## Protein profiles of sorted myeloid subsets from mouse colorectal tumors and colon, with and without myeloid Egfr deletion

Monocytes, macrophages and granulocytes were sorted from colorectal tumors in mice, and myeloid cells were sorted from the colon. Each population came from wild-type mice and from mice lacking Egfr specifically in myeloid cells. EGFR is a receptor tyrosine kinase best known as a growth-factor receptor on epithelial and tumor cells. In these colorectal cancer models, however, removing it from myeloid cells shrinks tumors while removing it from tumor cells alone does not; the myeloid deletion also reduces F4/80-high macrophages and shifts the tumor microenvironment toward a less immunosuppressive state.

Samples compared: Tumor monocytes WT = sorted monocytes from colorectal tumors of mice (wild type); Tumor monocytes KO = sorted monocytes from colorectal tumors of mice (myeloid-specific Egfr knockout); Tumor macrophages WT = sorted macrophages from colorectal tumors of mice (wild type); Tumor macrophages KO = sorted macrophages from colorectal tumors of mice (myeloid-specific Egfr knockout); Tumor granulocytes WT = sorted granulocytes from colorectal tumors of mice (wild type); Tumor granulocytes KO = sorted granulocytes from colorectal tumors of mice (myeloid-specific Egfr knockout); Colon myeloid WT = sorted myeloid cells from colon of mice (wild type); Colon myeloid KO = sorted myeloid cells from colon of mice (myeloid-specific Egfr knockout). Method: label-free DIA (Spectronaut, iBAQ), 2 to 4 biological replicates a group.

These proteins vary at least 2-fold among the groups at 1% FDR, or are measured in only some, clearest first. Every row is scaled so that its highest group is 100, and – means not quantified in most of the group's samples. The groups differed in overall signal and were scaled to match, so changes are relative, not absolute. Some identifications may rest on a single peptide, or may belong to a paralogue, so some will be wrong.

Gene,Tumor monocytes WT,Tumor monocytes KO,Tumor macrophages WT,Tumor macrophages KO,Tumor granulocytes WT,Tumor granulocytes KO,Colon myeloid WT,Colon myeloid KO
Dhrs9,<1,–,–,6,74,100,–,–
Mettl9,<1,<1,–,6,100,79,4,6
Olr1,62,<1,–,16,72,100,6,–
Mrc1,2,<1,73,84,2,5,53,100
Iigp1,3,–,55,43,<1,3,100,64
Padi4,3,6,<1,6,98,100,29,24
Cd2ap,45,62,38,70,<1,11,73,100
Ear2,<1,<1,<1,<1,3,3,99,100
Lgmn,3,5,40,100,<1,2,27,26
Aif1,5,4,53,100,<1,3,45,33
Stab1,4,<1,100,91,2,5,14,15
Ltf,<1,<1,<1,4,100,61,3,3
Tbc1d2,6,<1,–,14,100,67,5,6
Cd74,11,9,74,100,<1,16,58,46
Mmp25,<1,–,–,33,100,71,19,6
Msr1,15,20,38,100,<1,6,24,26
Alox5,31,–,<1,15,100,77,30,38
Abcg3,3,–,100,86,<1,6,32,41
Mmp8,9,<1,30,21,100,75,7,5
Stfa2,<1,<1,–,66,90,100,7,4
Lpxn,25,33,100,75,<1,1,63,65
H2-Eb1,<1,5,82,100,–,18,63,88
F13a1,89,100,6,6,5,6,59,70
Ptgs1,<1,2,92,100,46,41,12,21
Serpinb8,40,<1,32,23,–,–,65,100
Fpr1,1,10,6,19,100,89,5,5
Lgals1,17,78,6,56,<1,2,100,42
Hvcn1,2,<1,15,12,100,75,22,19
Retnlg,<1,1,–,3,100,66,26,28
Rpl7l1,100,38,51,43,<1,59,46,46
Adgre1,6,6,100,80,1,7,68,85
Tppp3,34,29,21,9,1,1,100,83
Asns,29,10,2,9,100,64,3,4
Epx,8,1,2,1,54,43,93,100
Dok2,3,1,23,44,50,25,89,100
Upp1,3,1,–,6,100,66,3,5
Pglyrp1,<1,3,2,1,100,60,3,3
Pyhin1,100,80,14,22,1,3,41,54
Scpep1,9,15,43,100,–,<1,39,38
Baiap2,18,5,66,100,<1,21,68,50
Pigr,3,9,3,24,32,100,<1,–
C1qb,2,2,100,56,1,13,23,29
Adpgk,2,2,2,7,100,68,8,8
Pram1,6,7,1,4,100,78,8,6
Olfm4,–,<1,–,32,100,90,3,4
S100a4,37,100,6,3,2,1,65,46
Hip1r,<1,2,–,11,100,84,35,12
Septin1,2,5,2,4,11,7,100,59
Ndrg1,88,100,2,21,26,35,66,33
Ifi211,84,64,32,38,2,5,90,100
Cttnbp2nl,25,–,97,100,1,1,61,37
Sun2,9,9,2,9,100,75,16,13
Acss1,6,6,69,24,2,43,77,100
Anxa1,5,6,2,5,100,75,7,7
Camk1,11,2,52,69,7,8,100,85
Slc27a1,8,–,100,69,1,9,19,14
Npl,2,3,34,100,2,8,18,43
Fcgr4,4,3,90,100,62,46,51,24
Mavs,25,10,77,100,–,2,88,35
Isg15,12,2,27,35,18,25,100,65
Stx3,15,18,2,9,1,5,100,66
Dglucy,69,85,100,73,5,28,70,71
Atp2a3,16,27,2,12,100,80,35,28
Mppe1,15,2,3,16,82,100,27,23
Gbp3,24,28,59,70,3,5,98,100
Tmod2,56,88,100,35,61,49,7,3
Ntpcr,100,64,9,3,42,69,90,45
Gng5,13,3,30,9,100,66,10,15
Ddx47,71,69,69,61,4,23,82,100
Cyria,59,60,41,59,2,7,75,100
Serpinh1,52,49,100,52,47,57,5,4
Inpp1,7,6,2,7,100,73,13,15
Bud23,50,82,3,100,2,–,54,79
Plcb2,5,2,5,9,100,84,30,26
Phospho1,–,–,–,13,96,100,3,–
Acap1,3,2,–,19,100,79,18,17
Abhd5,9,2,–,22,100,93,5,5
Niban2,95,100,22,20,5,9,65,68
Serpinb2,2,–,3,100,2,2,57,42
Selenos,44,27,62,52,2,9,100,73
Nckipsd,100,23,62,58,2,9,86,87
Asah1,8,5,80,100,6,10,11,7
Arhgef37,62,100,8,2,2,8,83,57
Anpep,5,9,49,100,2,3,25,40
Lta4h,10,12,4,8,100,74,23,21
Junb,100,93,5,21,37,30,35,30
Bri3bp,29,8,2,4,100,33,56,37
Dip2b,34,52,100,95,3,17,83,66
Acsf2,8,11,83,100,3,23,20,28
Gbe1,5,4,4,11,100,83,20,12
Tgs1,68,–,88,98,–,3,100,65
Hmgb3,26,34,6,13,100,88,31,37
Cpne2,6,4,9,15,100,76,22,23
Plac8,75,100,7,12,64,44,58,54
Nt5c3a,8,4,9,59,100,88,28,21
Ppt1,7,7,94,100,7,10,8,8
Lpcat2,3,11,76,100,44,50,47,51
Zbtb7a,100,57,58,75,5,5,72,53
Camkk2,91,83,3,9,37,28,100,59
Gstm1,34,45,4,16,100,82,22,20
Scrg1,46,100,63,38,29,45,3,5
Hmgb2,37,29,6,11,100,80,33,28
Tpp1,4,7,47,100,4,10,11,9
Gfer,32,7,100,74,7,13,43,16
Naaa,46,35,46,100,4,8,62,63
Itgam,15,17,4,17,100,66,29,31
Ythdf2,81,59,69,79,–,4,100,100
Trex1,79,62,19,51,6,5,100,93
Mpeg1,70,54,100,87,5,12,70,65
Cblb,78,49,4,65,3,29,100,55
Lyz2,19,11,4,4,100,35,8,3
Khdc4,80,4,–,33,–,–,100,58
Gbp2,4,5,18,33,4,6,100,69
Kynu,12,9,52,100,3,6,26,35
Cfdp1,49,100,42,62,4,12,64,40
Mki67,94,74,7,15,100,89,36,29
Prkcb,6,6,56,45,100,78,45,46
Ncf1,10,11,6,16,100,85,25,19
Commd10,31,3,60,100,13,17,49,31
Rasgrp2,32,35,4,6,100,94,27,22
Arrb2,6,10,21,39,100,78,26,32
Anxa11,11,15,7,15,100,84,24,25
Irf5,59,64,47,62,–,5,100,90
Mndal,100,49,53,48,7,11,74,96
Plekho1,29,6,85,100,–,–,91,81
Anxa6,56,49,27,32,12,12,85,100
Arhgef1,41,38,7,18,100,88,48,48
Rac2,13,14,8,11,100,77,20,21
Itgb2,16,21,7,15,100,63,27,25
Arsb,4,14,8,23,73,50,99,100
Fam3c,48,50,100,34,51,49,7,8
Rflnb,9,4,–,8,100,79,20,8
Ehd4,63,62,93,80,9,18,83,100
G6pdx,23,24,8,14,100,74,24,24
Slfn5,100,23,17,6,8,13,87,95
Slc12a9,16,17,100,57,6,10,45,39
Msra,7,10,6,11,100,76,19,15
Lpcat4,23,25,19,37,86,100,7,8
Epb41l2,36,53,100,100,10,22,45,53
Zyx,73,52,5,16,98,100,78,39
Prkacb,22,8,51,57,46,79,85,100
Col12a1,48,73,100,52,38,43,9,6
Irf2bp2,61,100,94,84,8,19,84,66
Pnkp,22,20,8,14,100,83,25,20
Ctsc,48,100,40,97,5,7,39,37
Tgm2,95,100,54,61,11,19,49,37
C5ar1,8,19,20,35,100,66,16,11
Pxn,25,16,10,18,100,84,36,23
Zmpste24,12,17,20,29,100,73,16,17
Camk1d,35,32,76,70,9,20,99,100
Il1b,100,74,7,10,74,47,15,18
Ptgr1,21,30,10,16,100,76,19,21
Cyb5r4,12,9,14,21,100,67,29,38
Postn,55,75,100,33,44,54,8,14
Zbp1,35,30,28,28,6,10,100,48
Fgr,17,22,6,14,100,71,25,25
Ybx3,97,100,39,52,7,35,76,89
Xaf1,41,7,28,26,15,30,97,100
Dstn,16,15,12,9,100,69,16,22
Fip1l1,83,79,59,100,8,22,73,50
Mthfd2,70,100,23,7,26,29,65,41
Htra1,45,35,72,36,60,100,9,7
Lpl,52,100,71,57,34,78,11,7
Cpne3,14,12,15,13,100,75,18,19
Rras,83,91,81,88,11,51,100,100
Cherp,95,81,46,100,11,33,96,64
Pstpip1,30,34,10,16,100,70,37,31
Abhd12,20,11,100,96,14,28,36,48
Ahcyl2,73,47,78,60,10,22,98,100
Ncf4,26,27,14,25,100,85,32,26
Camk2d,47,46,100,51,13,18,34,40
Adss1,21,25,8,22,100,88,38,38
Diaph1,63,59,9,22,100,82,67,75
Cst3,13,16,19,22,100,67,19,15
Vasp,14,13,17,25,100,80,25,24
Glrx,15,12,17,18,100,69,15,14
Lbr,58,61,10,22,100,86,48,44
Naga,25,47,92,100,12,18,42,48
Dpysl2,51,60,100,81,12,21,66,82
Phgdh,76,100,24,16,63,57,29,31
Flna,49,46,11,9,100,80,26,26
Ncf2,30,32,11,28,93,100,45,34
Gda,30,37,9,18,100,72,26,26
Man1a1,49,100,67,41,35,49,17,21
Actn1,14,10,22,19,100,90,16,15
Add3,53,44,11,14,100,72,40,43
Pcna,55,100,9,29,16,14,40,43
Ddrgk1,45,100,64,47,10,20,53,46
Hpgds,–,–,100,98,–,10,13,31
Esyt1,100,91,18,21,32,28,80,87
Dlgap4,14,10,46,26,74,100,52,67
Prxl2b,25,34,85,100,–,10,37,45
Mcu,14,21,13,21,90,100,36,21
Nubp2,100,61,60,80,15,27,81,71
Gdi1,21,11,38,32,100,81,40,42
Ckb,26,29,100,92,14,23,93,90
Ctsh,16,21,91,100,11,11,31,35
Cnn2,28,36,13,24,100,89,52,42
Unc13d,20,10,13,12,86,100,46,35
Q8R3Y5,80,100,52,18,10,10,79,71
Rap2b,23,11,100,87,27,36,74,66
Vwa5a,54,53,53,74,15,22,80,100
Cyba,17,27,14,24,100,76,28,28
Flot2,25,29,13,22,100,89,34,31
Arhgap18,11,14,85,71,11,13,77,100
Wdr91,22,11,100,83,12,13,54,58
Nup210,100,88,13,25,73,60,73,66
Ezr,34,47,18,26,100,83,46,53
Ctsd,15,21,100,99,22,18,14,13
Cyp4f14,21,11,34,39,13,47,83,100
Acot7,83,65,16,26,80,66,100,91
Pdcd4,100,78,50,15,13,59,69,78
Ppp2r5a,42,54,13,12,100,83,36,55
Rab3d,25,24,23,15,100,79,21,32
Gpi,17,19,12,18,100,77,27,34
Dhrs7,24,35,19,21,100,95,24,28
Sptbn1,47,46,17,23,100,82,34,31
Cxcr2,–,–,–,18,100,79,12,–
Sptan1,56,55,15,37,100,75,45,28
Dock10,51,74,77,66,13,18,88,100
Tkt,23,30,19,29,100,74,32,37
Hmgn2,27,20,14,16,100,92,18,29
Vim,100,98,44,48,16,24,74,66
Rab6a,30,29,29,35,100,71,23,22
Aldh3b1,15,25,16,22,100,83,22,23
Pgd,26,32,20,20,100,75,28,29
Slc16a3,31,25,15,18,100,72,20,17
Hsd17b4,38,46,100,74,25,24,50,67
Necap2,68,90,74,70,16,21,99,100
Apmap,16,27,35,29,100,83,36,45
Txndc5,96,100,41,88,17,37,76,66
Tfrc,100,66,96,82,56,70,27,16
Capn1,18,19,34,20,100,84,26,26
Snx5,49,59,96,100,19,21,68,78
Cndp2,47,57,100,99,22,24,64,55
Gnai3,19,32,44,40,100,90,39,45
Atp2b1,28,43,79,100,18,25,57,70
Coro1a,38,49,24,22,100,71,47,52
Pfkp,83,74,19,24,65,61,78,100
Tma7,61,48,39,21,100,75,61,79
Rac1,29,33,30,23,100,77,29,30
Dars1,41,41,19,24,100,74,35,47
Vrk1,88,60,26,20,71,70,56,100
Slk,86,100,24,31,89,74,77,79
Txndc9,92,52,49,86,26,21,100,70
Mcm3,97,100,22,37,68,59,47,50
Apbb1ip,49,50,22,26,100,80,56,63
Ddi2,80,100,42,73,23,27,84,69
Septin2,98,100,69,55,30,35,85,98
Gnaq,25,34,100,65,90,82,45,47
Kcnab2,68,26,30,23,85,92,99,100
Adss2,100,90,29,30,92,77,85,100
Pkm,43,45,35,28,100,81,32,38
Twf2,34,26,26,29,100,75,44,57
Arl6ip5,89,72,53,77,29,33,100,80
Stom,79,100,30,34,76,69,55,49
Myo1g,73,63,32,28,42,48,74,100
Iqgap1,45,41,30,30,100,89,50,61
Hk1,40,47,32,31,100,79,44,54
Ptprc,44,41,29,48,100,80,89,90
Tmpo,96,100,39,31,66,61,66,68
Blvra,42,55,100,99,33,33,60,82
Atic,85,100,44,38,50,46,63,75
Hdlbp,97,100,93,80,40,44,65,75

Each sorted population carries its expected markers. Macrophage groups peak for Stab1, Lgmn, Adgre1, Msr1 and MHC class II (Cd74, H2-Eb1), and granulocyte groups peak for neutrophil granule and effector proteins such as Ltf, Mmp8, Retnlg, Padi4 and Fpr1. Monocyte groups are highest for F13a1, and the colon myeloid pool is a mixed sort in which the eosinophil protein Ear2 is prominent. Differences between wild type and knockout within a cell type rest on few mice per group.